**Proteome of human 22Rv1 prostate cancer cells after 4 and 48 hours of the naphthoquinone-glucose conjugate PeS-9 [1-100 of 402]**

22Rv1 is a castration-resistant human prostate cancer cell line that expresses the androgen receptor and its splice variants. The cells were exposed to PeS-9 or to the DMSO vehicle for either 4 or 48 hours. PeS-9 is a cytotoxic 1,4-naphthoquinone joined to glucose through a thiomethylene linker. The glucose is meant to exploit the high uptake of glucose by glycolytic tumour cells, and naphthoquinones redox-cycle and generate reactive oxygen species.

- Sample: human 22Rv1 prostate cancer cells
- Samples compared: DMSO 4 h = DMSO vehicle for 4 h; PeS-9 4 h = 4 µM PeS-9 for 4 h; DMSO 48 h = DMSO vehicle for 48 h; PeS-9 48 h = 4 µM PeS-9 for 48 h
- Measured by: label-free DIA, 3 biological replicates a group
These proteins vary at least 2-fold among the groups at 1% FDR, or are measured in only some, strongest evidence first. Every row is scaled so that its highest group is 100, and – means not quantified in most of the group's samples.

- HMOX1 – Heme oxygenase 1  DMSO 4 h = 10, PeS-9 4 h = 40, DMSO 48 h = –, PeS-9 48 h = 100
- FN1 – Fibronectin  DMSO 4 h = 79, PeS-9 4 h = 100, DMSO 48 h = 10, PeS-9 48 h = 16
- GDF15 – Growth/differentiation factor 15  DMSO 4 h = 28, PeS-9 4 h = 42, DMSO 48 h = 14, PeS-9 48 h = 100
- ANAPC1 – Anaphase-promoting complex subunit 1  DMSO 4 h = 94, PeS-9 4 h = 83, DMSO 48 h = 100, PeS-9 48 h = 13
- ANXA2 – Annexin A2  DMSO 4 h = 70, PeS-9 4 h = 81, DMSO 48 h = 21, PeS-9 48 h = 100
- HLTF – Helicase-like transcription factor  DMSO 4 h = 97, PeS-9 4 h = 70, DMSO 48 h = 100, PeS-9 48 h = 22
- EEF1E1 – Eukaryotic translation elongation factor 1 epsilon-1  DMSO 4 h = 100, PeS-9 4 h = 97, DMSO 48 h = 58, PeS-9 48 h = 12
- MRPS30 – Large ribosomal subunit protein mL65  DMSO 4 h = 83, PeS-9 4 h = 75, DMSO 48 h = 100, PeS-9 48 h = 19
- PCLAF – PCNA-associated factor  DMSO 4 h = 95, PeS-9 4 h = 70, DMSO 48 h = 100, PeS-9 48 h = 16
- CEP131 – Centrosomal protein of 131 kDa  DMSO 4 h = 82, PeS-9 4 h = 52, DMSO 48 h = 100, PeS-9 48 h = 19
- IGFBP2 – Insulin-like growth factor-binding protein 2  DMSO 4 h = 87, PeS-9 4 h = 68, DMSO 48 h = 100, PeS-9 48 h = 28
- SQSTM1 – Sequestosome-1  DMSO 4 h = 36, PeS-9 4 h = 49, DMSO 48 h = 27, PeS-9 48 h = 100
- ALDOC – Fructose-bisphosphate aldolase C  DMSO 4 h = 100, PeS-9 4 h = 90, DMSO 48 h = 31, PeS-9 48 h = 45
- MRPS18A – Large ribosomal subunit protein mL66  DMSO 4 h = 80, PeS-9 4 h = 72, DMSO 48 h = 100, PeS-9 48 h = 27
- FAM219B – Protein FAM219B  DMSO 4 h = –, PeS-9 4 h = –, DMSO 48 h = 100, PeS-9 48 h = 5
- BCOR – BCL-6 corepressor  DMSO 4 h = 78, PeS-9 4 h = 39, DMSO 48 h = 100, PeS-9 48 h = 21
- RBM3 – RNA-binding protein 3  DMSO 4 h = 100, PeS-9 4 h = 91, DMSO 48 h = 76, PeS-9 48 h = 30
- FADS1 – Acyl-CoA (8-3)-desaturase  DMSO 4 h = 80, PeS-9 4 h = 39, DMSO 48 h = 100, PeS-9 48 h = 19
- POLD3 – DNA polymerase delta subunit 3  DMSO 4 h = 100, PeS-9 4 h = 75, DMSO 48 h = 79, PeS-9 48 h = 25
- FOXRED1 – FAD-dependent oxidoreductase domain-containing protein 1  DMSO 4 h = 77, PeS-9 4 h = 73, DMSO 48 h = 100, PeS-9 48 h = 29
- FERMT2 – Fermitin family homolog 2  DMSO 4 h = –, PeS-9 4 h = 16, DMSO 48 h = –, PeS-9 48 h = 100
- SPINK1 – Serine protease inhibitor Kazal-type 1  DMSO 4 h = 100, PeS-9 4 h = 75, DMSO 48 h = 64, PeS-9 48 h = 28
- AURKB – Aurora kinase B  DMSO 4 h = 100, PeS-9 4 h = 89, DMSO 48 h = 93, PeS-9 48 h = 29
- RNF169 – E3 ubiquitin-protein ligase RNF169  DMSO 4 h = 58, PeS-9 4 h = 37, DMSO 48 h = 100, PeS-9 48 h = 19
- CHDH – Choline dehydrogenase, mitochondrial  DMSO 4 h = 88, PeS-9 4 h = 79, DMSO 48 h = 100, PeS-9 48 h = 30
- CIRBP – Cold-inducible RNA-binding protein  DMSO 4 h = 100, PeS-9 4 h = 77, DMSO 48 h = 80, PeS-9 48 h = 29
- STAG1 – Cohesin subunit SA-1  DMSO 4 h = 87, PeS-9 4 h = 46, DMSO 48 h = 100, PeS-9 48 h = 23
- SOD3 – Extracellular superoxide dismutase [Cu-Zn]  DMSO 4 h = 100, PeS-9 4 h = 79, DMSO 48 h = 62, PeS-9 48 h = 27
- ISG15 – Ubiquitin-like protein ISG15  DMSO 4 h = 63, PeS-9 4 h = 73, DMSO 48 h = 30, PeS-9 48 h = 100
- GTSE1 – G2 and S phase-expressed protein 1  DMSO 4 h = 100, PeS-9 4 h = 80, DMSO 48 h = 97, PeS-9 48 h = 28
- MISP – Mitotic interactor and substrate of PLK1  DMSO 4 h = 68, PeS-9 4 h = 68, DMSO 48 h = 31, PeS-9 48 h = 100
- ICAM5 – Intercellular adhesion molecule 5  DMSO 4 h = 100, PeS-9 4 h = 68, DMSO 48 h = 98, PeS-9 48 h = 29
- S100P – Protein S100-P  DMSO 4 h = 43, PeS-9 4 h = 62, DMSO 48 h = 21, PeS-9 48 h = 100
- SAMD1 – Sterile alpha motif domain-containing protein 1  DMSO 4 h = 59, PeS-9 4 h = 46, DMSO 48 h = 100, PeS-9 48 h = 29
- APOE – Apolipoprotein E  DMSO 4 h = 31, PeS-9 4 h = 54, DMSO 48 h = 28, PeS-9 48 h = 100
- PGK1 – Phosphoglycerate kinase 1  DMSO 4 h = 85, PeS-9 4 h = 100, DMSO 48 h = 34, PeS-9 48 h = 70
- PUM2 – Pumilio homolog 2  DMSO 4 h = 82, PeS-9 4 h = 54, DMSO 48 h = 100, PeS-9 48 h = 27
- ANXA1 – Annexin A1  DMSO 4 h = 93, PeS-9 4 h = 87, DMSO 48 h = 33, PeS-9 48 h = 100
- ADD1 – Alpha-adducin  DMSO 4 h = 58, PeS-9 4 h = 48, DMSO 48 h = 100, PeS-9 48 h = 27
- P4HTM – Transmembrane prolyl 4-hydroxylase  DMSO 4 h = 91, PeS-9 4 h = 72, DMSO 48 h = 100, PeS-9 48 h = 32
- UGDH – UDP-glucose 6-dehydrogenase  DMSO 4 h = 55, PeS-9 4 h = 61, DMSO 48 h = 36, PeS-9 48 h = 100
- AARS2 – Alanine--tRNA ligase, mitochondrial  DMSO 4 h = 74, PeS-9 4 h = 77, DMSO 48 h = 100, PeS-9 48 h = 36
- DDR1 – Epithelial discoidin domain-containing receptor 1  DMSO 4 h = 79, PeS-9 4 h = 25, DMSO 48 h = 100, PeS-9 48 h = 28
- PRPS2/PRPS1 – Ribose-phosphate pyrophosphokinase 2  DMSO 4 h = 48, PeS-9 4 h = 58, DMSO 48 h = 36, PeS-9 48 h = 100
- PCK2 – Phosphoenolpyruvate carboxykinase [GTP], mitochondrial  DMSO 4 h = 91, PeS-9 4 h = 100, DMSO 48 h = 67, PeS-9 48 h = 40
- KIAA1143 – Uncharacterized protein KIAA1143  DMSO 4 h = 100, PeS-9 4 h = 72, DMSO 48 h = 90, PeS-9 48 h = 33
- MTCL2 – Microtubule cross-linking factor 2  DMSO 4 h = 86, PeS-9 4 h = 46, DMSO 48 h = 100, PeS-9 48 h = 23
- BLVRB – Flavin reductase (NADPH)  DMSO 4 h = 53, PeS-9 4 h = 66, DMSO 48 h = 33, PeS-9 48 h = 100
- NCAPD3 – Condensin-2 complex subunit D3  DMSO 4 h = 99, PeS-9 4 h = 69, DMSO 48 h = 100, PeS-9 48 h = 36
- MAGEA1/MAGEA4 – Melanoma-associated antigen 1  DMSO 4 h = 42, PeS-9 4 h = 67, DMSO 48 h = 33, PeS-9 48 h = 100
- DERPC – Decreased expression in renal and prostate cancer protein  DMSO 4 h = 100, PeS-9 4 h = 65, DMSO 48 h = 69, PeS-9 48 h = 30
- PCM1 – Pericentriolar material 1 protein  DMSO 4 h = 87, PeS-9 4 h = 61, DMSO 48 h = 100, PeS-9 48 h = 38
- POLDIP3 – Polymerase delta-interacting protein 3  DMSO 4 h = 83, PeS-9 4 h = 75, DMSO 48 h = 100, PeS-9 48 h = 38
- PKP2 – Plakophilin-2  DMSO 4 h = 85, PeS-9 4 h = 86, DMSO 48 h = 100, PeS-9 48 h = 37
- MRPL34 – Large ribosomal subunit protein bL34m  DMSO 4 h = 71, PeS-9 4 h = 85, DMSO 48 h = 100, PeS-9 48 h = 33
- ENDOG – Endonuclease G, mitochondrial  DMSO 4 h = 83, PeS-9 4 h = 72, DMSO 48 h = 100, PeS-9 48 h = 34
- ENSA/ARPP19 – Alpha-endosulfine  DMSO 4 h = 91, PeS-9 4 h = 72, DMSO 48 h = 100, PeS-9 48 h = 34
- ATAD2 – ATPase family AAA domain-containing protein 2  DMSO 4 h = 87, PeS-9 4 h = 69, DMSO 48 h = 100, PeS-9 48 h = 33
- TXNRD1 – Thioredoxin reductase 1, cytoplasmic  DMSO 4 h = 48, PeS-9 4 h = 42, DMSO 48 h = 29, PeS-9 48 h = 100
- MRPS28 – Small ribosomal subunit protein bS1m  DMSO 4 h = 79, PeS-9 4 h = 79, DMSO 48 h = 100, PeS-9 48 h = 38
- POLD2 – DNA polymerase delta subunit 2  DMSO 4 h = 100, PeS-9 4 h = 85, DMSO 48 h = 85, PeS-9 48 h = 33
- IGFBP3 – Insulin-like growth factor-binding protein 3  DMSO 4 h = 43, PeS-9 4 h = 39, DMSO 48 h = 100, PeS-9 48 h = 58
- CENPF – Centromere protein F  DMSO 4 h = 85, PeS-9 4 h = 97, DMSO 48 h = 100, PeS-9 48 h = 33
- TIMM8B – Mitochondrial import inner membrane translocase subunit Tim8 B  DMSO 4 h = 89, PeS-9 4 h = 93, DMSO 48 h = 100, PeS-9 48 h = 40
- NMU – Neuromedin-U  DMSO 4 h = 90, PeS-9 4 h = 62, DMSO 48 h = 100, PeS-9 48 h = 33
- ZYX – Zyxin  DMSO 4 h = 70, PeS-9 4 h = 61, DMSO 48 h = 39, PeS-9 48 h = 100
- ERH – Enhancer of rudimentary homolog  DMSO 4 h = 27, PeS-9 4 h = 39, DMSO 48 h = 100, PeS-9 48 h = 59
- MRPS22 – Small ribosomal subunit protein mS22  DMSO 4 h = 88, PeS-9 4 h = 89, DMSO 48 h = 100, PeS-9 48 h = 40
- BLM – RecQ-like DNA helicase BLM  DMSO 4 h = 72, PeS-9 4 h = 74, DMSO 48 h = 100, PeS-9 48 h = 21
- GADD45GIP1 – Large ribosomal subunit protein mL64  DMSO 4 h = 69, PeS-9 4 h = 75, DMSO 48 h = 100, PeS-9 48 h = 40
- ERAL1 – GTPase Era, mitochondrial  DMSO 4 h = 99, PeS-9 4 h = 95, DMSO 48 h = 100, PeS-9 48 h = 37
- NOB1 – RNA-binding protein NOB1  DMSO 4 h = 100, PeS-9 4 h = 68, DMSO 48 h = 72, PeS-9 48 h = 34
- GCLM – Glutamate--cysteine ligase regulatory subunit  DMSO 4 h = 67, PeS-9 4 h = 58, DMSO 48 h = 40, PeS-9 48 h = 100
- TASOR2 – Protein TASOR 2  DMSO 4 h = 77, PeS-9 4 h = 72, DMSO 48 h = 100, PeS-9 48 h = 34
- MAFF – Transcription factor MafF  DMSO 4 h = 50, PeS-9 4 h = 96, DMSO 48 h = 34, PeS-9 48 h = 100
- NPDC1 – Neural proliferation differentiation and control protein 1  DMSO 4 h = 89, PeS-9 4 h = 74, DMSO 48 h = 100, PeS-9 48 h = 34
- SELENOO – Protein adenylyltransferase SelO, mitochondrial  DMSO 4 h = 87, PeS-9 4 h = 72, DMSO 48 h = 100, PeS-9 48 h = 32
- MRPL45 – Large ribosomal subunit protein mL45  DMSO 4 h = 76, PeS-9 4 h = 76, DMSO 48 h = 100, PeS-9 48 h = 40
- TRUB1 – Pseudouridylate synthase TRUB1  DMSO 4 h = 100, PeS-9 4 h = 97, DMSO 48 h = 84, PeS-9 48 h = 42
- RPL18 – Large ribosomal subunit protein eL18  DMSO 4 h = 56, PeS-9 4 h = 55, DMSO 48 h = 36, PeS-9 48 h = 100
- CHGB – Secretogranin-1  DMSO 4 h = 94, PeS-9 4 h = 100, DMSO 48 h = 51, PeS-9 48 h = 41
- TPM3 – Tropomyosin alpha-3 chain  DMSO 4 h = 40, PeS-9 4 h = 49, DMSO 48 h = 41, PeS-9 48 h = 100
- NSD2 – Histone-lysine N-methyltransferase NSD2  DMSO 4 h = 64, PeS-9 4 h = 77, DMSO 48 h = 100, PeS-9 48 h = 36
- TARS2 – Threonine--tRNA ligase, mitochondrial  DMSO 4 h = 92, PeS-9 4 h = 88, DMSO 48 h = 100, PeS-9 48 h = 37
- CSNK2A1 – Casein kinase II subunit alpha  DMSO 4 h = 63, PeS-9 4 h = 84, DMSO 48 h = 40, PeS-9 48 h = 100
- RPL13A – Large ribosomal subunit protein uL13  DMSO 4 h = 60, PeS-9 4 h = 77, DMSO 48 h = 36, PeS-9 48 h = 100
- ADI1 – Acireductone dioxygenase  DMSO 4 h = 100, PeS-9 4 h = 31, DMSO 48 h = 93, PeS-9 48 h = 38
- ALDH6A1 – Methylmalonate-semialdehyde/malonate-semialdehyde dehydrogenase [acylating], mitochondrial  DMSO 4 h = 81, PeS-9 4 h = 100, DMSO 48 h = 92, PeS-9 48 h = 43
- NDUFB6 – NADH dehydrogenase [ubiquinone] 1 beta subcomplex subunit 6  DMSO 4 h = 79, PeS-9 4 h = 57, DMSO 48 h = 100, PeS-9 48 h = 34
- BABAM1 – BRISC and BRCA1-A complex member 1  DMSO 4 h = 93, PeS-9 4 h = 36, DMSO 48 h = 100, PeS-9 48 h = 79
- H2AC21 – Histone H2A type 2-B  DMSO 4 h = 99, PeS-9 4 h = 55, DMSO 48 h = 100, PeS-9 48 h = 30
- SAR1A – Small COPII coat GTPase SAR1A  DMSO 4 h = 58, PeS-9 4 h = 80, DMSO 48 h = 30, PeS-9 48 h = 100
- FDX1 – Adrenodoxin, mitochondrial  DMSO 4 h = 83, PeS-9 4 h = 72, DMSO 48 h = 100, PeS-9 48 h = 35
- TMEM9 – Proton-transporting V-type ATPase complex assembly regulator TMEM9  DMSO 4 h = 66, PeS-9 4 h = 49, DMSO 48 h = 100, PeS-9 48 h = 36
- PSMD3 – 26S proteasome non-ATPase regulatory subunit 3  DMSO 4 h = 52, PeS-9 4 h = 78, DMSO 48 h = 31, PeS-9 48 h = 100
- NCOR2 – Nuclear receptor corepressor 2  DMSO 4 h = 80, PeS-9 4 h = 64, DMSO 48 h = 100, PeS-9 48 h = 37
- TPM4 – Tropomyosin alpha-4 chain  DMSO 4 h = 40, PeS-9 4 h = 48, DMSO 48 h = 31, PeS-9 48 h = 100
- MRPS23 – Small ribosomal subunit protein mS23  DMSO 4 h = 74, PeS-9 4 h = 100, DMSO 48 h = 86, PeS-9 48 h = 42
- THOC1 – THO complex subunit 1  DMSO 4 h = 73, PeS-9 4 h = 59, DMSO 48 h = 100, PeS-9 48 h = 39
- SLC27A3 – Long-chain fatty acid transport protein 3  DMSO 4 h = 84, PeS-9 4 h = 88, DMSO 48 h = 100, PeS-9 48 h = 45

Heme oxygenase 1 and sequestosome-1 peak after 48 hours of PeS-9, and GDF15 rises strongly at the same point, which fits an oxidative and integrated stress response to a redox-cycling quinone. Over the same period, cell-cycle and DNA replication proteins such as PCLAF, Aurora kinase B, GTSE1 and POLD3 fall well below their vehicle levels, consistent with arrested proliferation. Fibronectin is high at 4 hours in both arms and low at 48 hours, so it tracks culture time and not the drug.